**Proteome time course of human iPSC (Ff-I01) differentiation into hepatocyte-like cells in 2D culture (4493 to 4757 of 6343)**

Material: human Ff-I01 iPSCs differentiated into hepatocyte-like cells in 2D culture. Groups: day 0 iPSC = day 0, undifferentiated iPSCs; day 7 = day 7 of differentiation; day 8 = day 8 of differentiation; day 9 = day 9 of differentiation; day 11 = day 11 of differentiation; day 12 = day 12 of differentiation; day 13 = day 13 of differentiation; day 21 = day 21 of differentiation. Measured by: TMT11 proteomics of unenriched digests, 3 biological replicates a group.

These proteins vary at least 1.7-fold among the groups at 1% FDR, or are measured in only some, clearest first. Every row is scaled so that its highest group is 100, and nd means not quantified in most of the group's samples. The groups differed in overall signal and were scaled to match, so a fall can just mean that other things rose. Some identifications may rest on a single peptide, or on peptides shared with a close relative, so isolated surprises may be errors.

symbol	name	day 0 iPSC	day 7	day 8	day 9	day 11	day 12	day 13	day 21
TSEN54	tRNA-splicing endonuclease subunit Sen54	100	46	47	52	48	38	33	46
CLTA	Clathrin light chain A	47	62	71	75	85	87	96	100
CHM	Rab proteins geranylgeranyltransferase component A 1	96	44	47	41	61	65	72	100
SIRT7	NAD-dependent protein deacetylase sirtuin-7	32	72	100	79	79	69	59	68
PELO	Protein pelota homolog	100	60	62	57	46	50	40	52
MAP7D3	MAP7 domain-containing protein 3	100	65	70	61	64	63	61	36
NME6	Nucleoside diphosphate kinase	34	66	87	58	65	73	90	100
SNRPA1	U2 small nuclear ribonucleoprotein A'	77	100	90	80	74	68	57	48
I3L097	Uncharacterized protein FLJ45252	68	35	43	47	51	63	70	100
CFL1	Cofilin-1	100	46	34	43	33	30	33	55
FXR2	RNA-binding protein FXR2	50	93	98	100	85	74	70	57
TIMM13	Mitochondrial import inner membrane translocase subunit Tim13	50	48	43	43	57	62	75	100
RETREG2	Reticulophagy regulator 2	40	76	64	49	57	76	94	100
NAMPT	Nicotinamide phosphoribosyltransferase	81	100	93	67	49	39	36	95
BRWD3	Bromodomain and WD repeat-containing protein 3	70	67	100	80	50	44	35	24
PEAK1	Inactive tyrosine-protein kinase PEAK1	100	32	39	37	49	54	52	59
HSP90AA1	Heat shock protein HSP 90-alpha	100	53	49	51	42	41	35	42
APRT	Adenine phosphoribosyltransferase	100	51	49	45	37	38	35	52
KPNA4	Importin subunit alpha-3	100	69	67	66	56	49	45	44
FBN3	Fibrillin-3	56	43	56	70	100	86	76	41
ZC2HC1A	Zinc finger C2HC domain-containing protein 1A	100	41	67	85	70	70	46	29
CTDNEP1	CTD nuclear envelope phosphatase 1	27	100	65	88	77	94	93	91
SUGP1	SURP and G-patch domain-containing protein 1	100	81	70	76	55	47	50	32
DNAJC2	DnaJ homolog subfamily C member 2	100	77	81	80	69	66	52	46
H1-10	Histone H1.10	63	65	91	100	88	58	39	25
MTFMT	Methionyl-tRNA formyltransferase, mitochondrial	100	47	48	54	56	62	71	59
TSTD1	Thiosulfate:glutathione sulfurtransferase	100	33	37	51	53	52	59	70
POLR2I	DNA-directed RNA polymerase II subunit RPB9	94	100	97	89	87	70	72	43
LGALSL	Galectin-related protein	71	34	35	37	35	35	36	100
CAMLG	Guided entry of tail-anchored proteins factor CAMLG	31	100	80	67	62	73	62	59
RABL3	Rab-like protein 3	41	69	65	57	66	63	73	100
PRPF31	U4/U6 small nuclear ribonucleoprotein Prp31	75	100	89	82	73	64	63	52
INPP5K	Inositol polyphosphate 5-phosphatase K	42	100	93	66	53	53	62	89
FLAD1	FAD synthase	100	78	76	69	55	52	50	56
EEF2	Elongation factor 2	100	39	39	41	34	35	34	53
PFDN5	Prefoldin subunit 5	100	58	49	63	55	46	40	31
USP8	Ubiquitin carboxyl-terminal hydrolase 8	100	42	49	52	51	56	55	57
RFX5	DNA-binding protein RFX5	100	72	74	79	60	56	64	39
GPKOW	G-patch domain and KOW motifs-containing protein	100	98	74	77	62	55	53	46
VAPB	Vesicle-associated membrane protein-associated protein B/C	33	100	96	67	68	75	86	98
ARHGEF17	Rho guanine nucleotide exchange factor 17	36	63	58	64	85	90	100	82
AP3D1	AP-3 complex subunit delta-1	72	42	44	51	63	67	59	100
BRPF3	Bromodomain and PHD finger-containing protein 3	51	94	89	83	100	97	95	42
ARPC3	Actin-related protein 2/3 complex subunit 3	39	72	67	62	60	63	81	100
RAP2B	Ras-related protein Rap-2b	38	99	100	85	78	77	82	62
PSME1	Proteasome activator complex subunit 1	100	27	34	43	47	46	39	50
SLU7	Pre-mRNA-splicing factor SLU7	49	100	91	80	65	58	59	45
POLDIP2	Polymerase delta-interacting protein 2	39	56	58	46	61	78	100	94
TLE1	Transducin-like enhancer protein 1	100	62	53	50	57	52	51	31
SLC7A6OS	Probable RNA polymerase II nuclear localization protein SLC7A6OS	100	71	66	59	43	42	38	54
SMARCAL1	SWI/SNF-related matrix-associated actin-dependent regulator of chromatin subfamily A-like protein 1	100	95	92	81	71	69	49	44
NUDT5	ADP-sugar pyrophosphatase	100	48	53	57	47	37	33	41
SRSF10	Serine/arginine-rich splicing factor 10	86	100	84	86	79	59	68	46
ARIH2	E3 ubiquitin-protein ligase ARIH2	100	49	49	54	42	40	38	41
RAC3	Ras-related C3 botulinum toxin substrate 3	40	63	72	75	82	100	97	55
YEATS4	YEATS domain-containing protein 4	100	94	85	87	68	57	61	42
ADH5	Alcohol dehydrogenase class-3	100	32	30	40	41	48	49	60
ZC3HAV1	Zinc finger CCCH-type antiviral protein 1	46	100	91	83	66	68	68	69
SLC5A3	Sodium/myo-inositol cotransporter	25	74	70	62	34	47	68	100
TRPM7	Transient receptor potential cation channel subfamily M member 7	21	37	52	41	46	54	66	100
LAMTOR3	Ragulator complex protein LAMTOR3	37	94	100	85	85	90	100	77
DAPK1	Death-associated protein kinase 1	39	73	70	65	74	87	100	53
TMEM256-PLSCR3	Phospholipid scramblase 3	48	49	49	72	92	79	100	34
HSPB8	Heat shock protein beta-8	100	29	36	27	21	19	23	36
SEC63	Translocation protein SEC63 homolog	38	82	79	59	76	96	96	100
PALLD	Palladin	94	89	72	61	47	49	38	100
ARPC5	Actin-related protein 2/3 complex subunit 5	52	48	48	48	51	53	62	100
HLA-A	HLA class I histocompatibility antigen, A alpha chain	81	52	55	41	33	40	35	100
FAM76A	Protein FAM76A	72	97	99	100	89	82	79	34
UQCRB	Cytochrome b-c1 complex subunit 7	35	51	56	48	58	63	73	100
SNRPD2	Small nuclear ribonucleoprotein Sm D2	84	100	90	95	79	70	67	48
PPFIBP1	Liprin-beta-1	53	100	82	69	56	62	67	43
PDS5B	Sister chromatid cohesion protein PDS5 homolog B	62	91	100	85	89	80	56	43
ZNF106	Zinc finger protein 106	100	70	64	54	52	43	51	34
TUFM	Elongation factor Tu, mitochondrial	56	51	47	41	52	61	69	100
KCMF1	E3 ubiquitin-protein ligase KCMF1	100	68	61	66	65	68	53	36
GCN1	Stalled ribosome sensor GCN1	100	37	45	50	58	56	49	63
SMARCA4	SWI/SNF-related matrix-associated actin-dependent regulator of chromatin subfamily A member 4	59	86	86	100	86	86	51	36
QDPR	Dihydropteridine reductase	77	42	49	59	77	82	92	100
PNPT1	Polyribonucleotide nucleotidyltransferase 1, mitochondrial	40	44	44	48	75	81	100	60
NUPL1	Nucleoporin p58/p45	70	100	85	81	63	60	58	40
NHERF1	Na(+)/H(+) exchange regulatory cofactor NHE-RF1	40	63	79	83	81	100	94	95
CTNND2	Catenin delta-2	25	24	37	40	40	42	57	100
PURB	Transcriptional regulator protein Pur-beta	47	83	100	92	91	78	82	83
SHMT2	Serine hydroxymethyltransferase, mitochondrial	64	79	67	48	37	42	53	100
GTF3C3	General transcription factor 3C polypeptide 3	97	100	91	94	75	65	54	34
HAUS5	HAUS augmin-like complex subunit 5	100	60	60	61	51	46	36	42
NOP56	Nucleolar protein 56	36	87	100	85	67	74	57	42
TAMM41	Phosphatidate cytidylyltransferase, mitochondrial	40	76	100	72	74	72	62	38
EGLN1	Egl nine homolog 1	44	39	46	51	38	41	40	100
FAM120A	Constitutive coactivator of PPAR-gamma-like protein 1	44	30	38	43	58	70	58	100
COX16	Cytochrome c oxidase assembly protein COX16 homolog, mitochondrial	59	100	82	61	65	80	85	33
GRSF1	G-rich sequence factor 1	57	100	83	65	61	60	55	37
SDF4	45 kDa calcium-binding protein	40	71	76	57	69	90	100	82
TUFT1	Tuftelin	38	59	75	90	100	91	87	59
FHIP2A	FHF complex subunit HOOK interacting protein 2A	54	51	57	57	81	97	96	100
ITSN2	Intersectin-2	43	56	58	66	50	59	57	100
WDR20	WD repeat-containing protein 20	41	55	54	50	50	66	78	100
CHMP2B	Charged multivesicular body protein 2b	100	50	46	43	37	43	36	77
BLMH	Bleomycin hydrolase	100	33	50	59	71	75	78	61
RBM19	Probable RNA-binding protein 19	63	97	100	77	69	54	53	34
OTUB1	Ubiquitin thioesterase OTUB1	100	34	29	40	36	32	32	40
UBFD1	Ubiquitin domain-containing protein UBFD1	100	33	28	35	37	42	38	36
DDX18	ATP-dependent RNA helicase DDX18	100	88	100	78	68	66	55	37
CREBBP	CREB-binding protein	100	85	83	86	83	63	60	40
KIF4A	Chromosome-associated kinesin KIF4A	34	28	25	37	54	43	58	100
CXXC1	CXXC-type zinc finger protein 1	85	100	89	90	73	59	57	49
USP36	Ubiquitin carboxyl-terminal hydrolase 36	84	100	97	68	75	76	70	38
USP7	Ubiquitin carboxyl-terminal hydrolase 7	100	70	57	69	65	57	54	43
NMT2	Glycylpeptide N-tetradecanoyltransferase 2	46	30	34	42	48	51	36	100
DRAP1	Dr1-associated corepressor	100	59	47	50	46	42	34	36
UBN2	Ubinuclein-2	58	100	90	78	73	70	67	43
MED18	Mediator of RNA polymerase II transcription subunit 18	73	100	96	83	71	61	65	46
HSDL1	Inactive hydroxysteroid dehydrogenase-like protein 1	36	83	100	77	70	73	59	49
SYMPK	Symplekin	74	100	96	85	81	80	73	45
ATAD1	Outer mitochondrial transmembrane helix translocase	37	97	100	75	70	86	86	89
RIPOR1	Rho family-interacting cell polarization regulator 1	41	97	77	65	80	77	76	100
KDM4A	Lysine-specific demethylase 4A	100	91	95	94	61	56	58	47
KANSL2	KAT8 regulatory NSL complex subunit 2	59	100	82	80	69	53	59	38
TOP3A	DNA topoisomerase 3-alpha	100	71	73	76	53	42	42	42
OGDH	2-oxoglutarate dehydrogenase complex component E1	44	44	43	52	65	80	100	87
GTPBP3	5-taurinomethyluridine-[tRNA] synthase subunit GTPB3, mitochondrial	56	100	98	72	64	64	57	39
ARFRP1	ADP-ribosylation factor-related protein 1	44	88	74	70	74	80	85	100
VPS72	Vacuolar protein sorting-associated protein 72 homolog	63	100	98	83	67	59	48	34
SRA1	Steroid receptor RNA activator 1	100	52	44	43	36	34	39	40
NSUN4	5-cytosine rRNA methyltransferase NSUN4	45	49	53	39	56	62	69	100
CCN1	CCN family member 1	29	100	85	90	66	68	47	56
SETX	Probable helicase senataxin	100	68	63	63	63	51	51	45
CUL4B	Cullin-4B	100	56	57	56	59	52	45	41
TAGLN2	Transgelin-2	31	100	67	66	44	47	47	61
SRP9	Signal recognition particle 9 kDa protein	63	96	100	89	80	67	67	40
DDX10	Probable ATP-dependent RNA helicase DDX10	77	86	100	95	72	66	57	36
LUC7L2	Putative RNA-binding protein Luc7-like 2	100	88	68	92	69	56	49	38
ATG16L1	Autophagy-related protein 16-1	63	39	40	45	44	50	47	100
U2SURP	U2 snRNP-associated SURP motif-containing protein	92	100	92	85	73	68	66	42
MTCL1	Microtubule cross-linking factor 1	82	44	48	55	94	97	100	75
TALDO1	Transaldolase	100	45	39	39	33	27	30	43
CLASP1	CLIP-associating protein 1	100	47	52	63	60	49	37	54
BCKDK	[3-methyl-2-oxobutanoate dehydrogenase [lipoamide]] kinase, mitochondrial	47	37	45	36	45	56	69	100
PAIP2	Polyadenylate-binding protein-interacting protein 2	100	33	35	53	41	42	32	41
SNX12	Sorting nexin-12	93	41	39	47	53	54	68	100
UBTD2	Ubiquitin domain-containing protein 2	42	61	65	62	68	86	100	98
TUBB4B	Tubulin beta-4B chain	100	63	72	68	57	52	42	34
CIAO2B	Cytosolic iron-sulfur assembly component 2B	100	52	61	49	42	44	37	40
RPL23A	Large ribosomal subunit protein uL23	94	45	58	57	70	67	55	100
ZNF91	Zinc finger protein 91	23	55	50	87	100	86	51	32
ZNF512	Zinc finger protein 512	34	66	64	62	84	100	73	34
RRP12	RRP12-like protein	79	96	100	80	71	76	60	38
CNOT7	CCR4-NOT transcription complex subunit 7	100	69	71	71	74	60	58	46
ZHX3	Zinc fingers and homeoboxes protein 3	29	84	96	82	86	74	100	73
GAA	Lysosomal alpha-glucosidase	44	40	49	75	100	93	100	100
COX6B1	Cytochrome c oxidase subunit 6B1	45	52	45	40	51	56	64	100
PPP6R2	Serine/threonine-protein phosphatase 6 regulatory subunit 2	50	38	51	48	67	78	74	100
TRIM11	E3 ubiquitin-protein ligase TRIM11	100	74	68	64	50	42	42	47
RPL10	Large ribosomal subunit protein uL16	85	37	56	58	60	65	56	100
WIZ	Protein Wiz	69	98	88	92	100	81	78	39
LDAH	UPF0554 protein C2orf43	47	70	74	73	79	91	96	100
NDUFA11	NADH dehydrogenase [ubiquinone] 1 alpha subcomplex subunit 11	72	57	46	43	64	73	87	100
CNTNAP3	Contactin-associated protein-like 3B	39	77	100	80	93	84	99	79
ATP6V1H	V-type proton ATPase subunit H	49	59	61	64	63	72	85	100
S1PR2	Sphingosine 1-phosphate receptor 2	47	42	45	49	61	72	100	81
MTERF4	Transcription termination factor 4, mitochondrial	56	50	48	43	55	56	64	100
MAGI3	Membrane-associated guanylate kinase, WW and PDZ domain-containing protein 3	39	89	62	57	72	89	100	82
EIF3B	Eukaryotic translation initiation factor 3 subunit B	100	47	41	51	54	50	48	64
ANKZF1	tRNA endonuclease ANKZF1	100	99	89	85	62	56	52	83
ASF1A	Histone chaperone ASF1A	75	91	76	100	50	42	37	19
GCA	Grancalcin	100	37	39	49	44	48	40	32
COX4I1	Cytochrome c oxidase subunit 4 isoform 1, mitochondrial	42	52	48	42	53	60	65	100
GMPR2	GMP reductase	100	35	39	39	41	35	37	49
EIF4G3	Eukaryotic translation initiation factor 4 gamma 3	100	44	47	52	58	59	54	51
ARMC7	Armadillo repeat-containing protein 7	100	94	79	76	51	45	45	50
CIAO1	Probable cytosolic iron-sulfur protein assembly protein CIAO1	100	61	57	56	50	52	51	87
ANGEL2	Protein angel homolog 2	98	100	79	88	70	60	57	49
DYNC2H1	Cytoplasmic dynein 2 heavy chain 1	100	51	63	77	70	61	50	38
MED21	Mediator of RNA polymerase II transcription subunit 21	65	100	99	83	77	65	62	39
UBE2G2	Ubiquitin-conjugating enzyme E2 G2	38	100	83	75	60	70	73	72
MAPK8	Mitogen-activated protein kinase 8	100	69	63	79	60	54	47	37
RPL32	60S ribosomal protein L32	88	38	54	56	64	68	61	100
MED22	Mediator of RNA polymerase II transcription subunit 22	91	100	88	89	75	60	60	48
EMSY	BRCA2-interacting transcriptional repressor EMSY	100	90	70	71	77	64	69	42
NOC4L	Nucleolar complex protein 4 homolog	85	100	84	66	69	61	61	39
OSBPL2	Oxysterol-binding protein-related protein 2	45	43	43	41	43	61	58	100
CAMSAP3	Calmodulin-regulated spectrin-associated protein 3	42	77	75	90	100	86	79	91
LDLRAP1	Low density lipoprotein receptor adapter protein 1	100	87	74	53	46	43	46	76
APEH	Acylamino-acid-releasing enzyme	100	35	39	52	59	55	64	73
HSPA13	Heat shock 70 kDa protein 13	40	91	87	73	63	78	100	100
MTHFR	Methylenetetrahydrofolate reductase (NADPH)	59	34	34	44	39	43	36	100
BOD1L1	Biorientation of chromosomes in cell division protein 1-like 1	100	82	78	78	75	64	61	48
RPS4X	Small ribosomal subunit protein eS4, X isoform	100	37	57	57	46	49	36	50
ZNF724	Zinc finger protein 724	37	89	100	83	62	50	45	52
DOCK5	Dedicator of cytokinesis protein 5	69	34	40	46	60	83	87	100
VPS53	Vacuolar protein sorting-associated protein 53 homolog	69	47	53	53	56	56	65	100
CIRBP	Cold-inducible RNA-binding protein	51	100	86	96	86	76	90	44
MIEN1	Migration and invasion enhancer 1	47	27	37	36	41	42	45	100
SLC9A6	Sodium/hydrogen exchanger 6	44	44	49	44	53	66	86	100
GSDME	Gasdermin-E	48	37	56	68	100	90	78	59
RPS2	Small ribosomal subunit protein uS5	100	35	55	66	65	72	52	84
PUF60	Poly(U)-binding-splicing factor PUF60	100	94	74	100	77	65	59	45
TMEM129	E3 ubiquitin-protein ligase TM129	36	74	100	77	68	70	59	50
MED28	Mediator of RNA polymerase II transcription subunit 28	93	100	87	100	90	70	81	46
ANKHD1	Ankyrin repeat and KH domain-containing protein 1	100	51	54	53	72	80	77	58
PPIA	Peptidyl-prolyl cis-trans isomerase A	100	42	36	42	37	35	35	42
BAK1	Bcl-2 homologous antagonist/killer	33	94	89	80	84	80	91	100
FEZ2	Fasciculation and elongation protein zeta-2	99	46	53	55	74	79	89	100
AP4S1	AP-4 complex subunit sigma-1	100	63	60	56	48	44	47	65
LSM3	U6 snRNA-associated Sm-like protein LSm3	63	100	92	85	73	59	56	41
TFG	Protein TFG	46	48	39	47	44	41	43	100
RBBP9	Serine hydrolase RBBP9	100	33	30	38	34	33	38	42
TSC22D1	TSC22 domain family protein 1	85	41	48	70	92	100	91	45
GAN	Gigaxonin	90	99	100	94	75	67	53	40
ATP2C1	Calcium-transporting ATPase type 2C member 1	52	47	61	51	72	90	100	67
POLDIP3	Polymerase delta-interacting protein 3	44	100	84	73	68	58	68	48
MOB1B	MOB kinase activator 1B	100	43	44	44	36	37	32	34
SRSF11	Serine/arginine-rich splicing factor 11	81	97	84	100	70	64	50	40
REEP4	Receptor expression-enhancing protein 4	36	80	76	69	82	86	66	100
PEX14	Peroxisomal membrane protein PEX14	43	87	66	39	49	67	66	100
NUP188	Nucleoporin NUP188	87	100	99	79	74	71	63	42
PLCG2	1-phosphatidylinositol 4,5-bisphosphate phosphodiesterase gamma-2	83	60	67	100	86	71	51	36
ANXA5	Annexin A5	37	78	88	65	75	77	88	100
RREB1	Ras-responsive element-binding protein 1	32	87	77	77	96	100	97	54
NXF1	Nuclear RNA export factor 1	65	100	96	90	81	79	70	46
ZNF318	Zinc finger protein 318	68	78	80	76	92	95	100	47
IRF2BP2	Interferon regulatory factor 2-binding protein 2	66	44	44	51	92	99	100	68
RPS27	Small ribosomal subunit protein eS27	40	72	68	100	71	56	38	23
APEX1	DNA repair nuclease/redox regulator APEX1	100	52	50	51	57	46	46	33
KIF21A	Kinesin-like protein KIF21A	78	43	49	69	94	100	89	56
SESN2	Sestrin-2	35	63	56	54	38	41	34	100
IQGAP1	Ras GTPase-activating-like protein IQGAP1	60	40	47	62	53	69	60	100
TRPM4	Transient receptor potential cation channel subfamily M member 4	30	54	57	45	63	98	100	29
RBM15B	Putative RNA-binding protein 15B	55	96	95	100	95	96	81	50
NEK7	Serine/threonine-protein kinase Nek7	42	55	60	58	58	72	59	100
FERRY3	Ferry endosomal RAB5 effector complex subunit 3	59	47	48	53	63	79	83	100
LDLR	Low-density lipoprotein receptor	26	36	27	30	31	62	100	46
HNRNPR	Heterogeneous nuclear ribonucleoprotein R	40	69	76	83	92	100	65	44
PDHB	Pyruvate dehydrogenase E1 component subunit beta, mitochondrial	40	92	90	68	77	80	91	100
NACC2	Nucleus accumbens-associated protein 2	40	92	100	77	95	90	96	99
NIPSNAP1	Protein NipSnap homolog 1	46	44	48	56	84	85	98	100
NCOA2	Nuclear receptor coactivator 2	100	50	55	53	49	55	56	43
NDUFA9	NADH dehydrogenase [ubiquinone] 1 alpha subcomplex subunit 9, mitochondrial	38	52	51	45	59	70	81	100
BLTP1	Bridge-like lipid transfer protein family member 1	63	44	38	54	62	85	100	87
PTGIS	Prostacyclin synthase	57	39	34	23	46	97	100	54
PNPLA2	Patatin-like phospholipase domain-containing protein 2	30	69	82	100	68	49	30	48
SF3A1	Splicing factor 3A subunit 1	87	100	85	83	75	62	68	50
ZNF592	Zinc finger protein 592	43	100	78	79	79	91	99	47
RAB3B	Ras-related protein Rab-3B	48	89	72	68	60	61	56	100
AP3B1	AP-3 complex subunit beta-1	97	47	52	56	72	75	72	100
H3C15	Histone H3.2	50	48	50	85	100	93	49	37
UBE3B	Ubiquitin-protein ligase E3B	63	45	57	71	84	100	82	99
ITPKC	Inositol-trisphosphate 3-kinase C	43	46	44	45	49	61	69	100
VARS2	Valine--tRNA ligase, mitochondrial	75	49	51	45	68	82	100	91
BRAP	BRCA1-associated protein	100	50	46	50	52	47	44	49
HPS5	BLOC-2 complex member HPS5	69	44	51	51	59	58	55	100
LSM1	U6 snRNA-associated Sm-like protein LSm1	100	51	51	53	48	42	39	37
ARIH1	E3 ubiquitin-protein ligase ARIH1	100	38	32	41	36	37	34	45
RPP21	Ribonuclease P protein subunit p21	52	100	83	81	61	52	44	55
UBE2Q1	Ubiquitin-conjugating enzyme E2 Q1	100	57	52	54	41	42	38	41
NIF3L1	NIF3-like protein 1	100	49	39	48	40	36	36	42
MAPRE1	Microtubule-associated protein RP/EB family member 1	100	56	45	59	47	41	35	40
TUBB8	Tubulin beta-8 chain	100	36	40	43	46	44	35	36
ELF1	ETS-related transcription factor Elf-1	39	55	53	70	93	88	88	100
SART3	Spliceosome associated factor 3, U4/U6 recycling protein	100	82	71	73	69	54	48	49
CNBP	CCHC-type zinc finger nucleic acid binding protein	100	38	36	50	49	40	32	38
TMEM126B	Complex I assembly factor TMEM126B, mitochondrial	46	57	52	39	51	66	67	100
NUP85	Nuclear pore complex protein Nup85	91	100	89	79	76	73	68	44
FAM193A	Protein FAM193A	100	61	64	56	58	52	52	36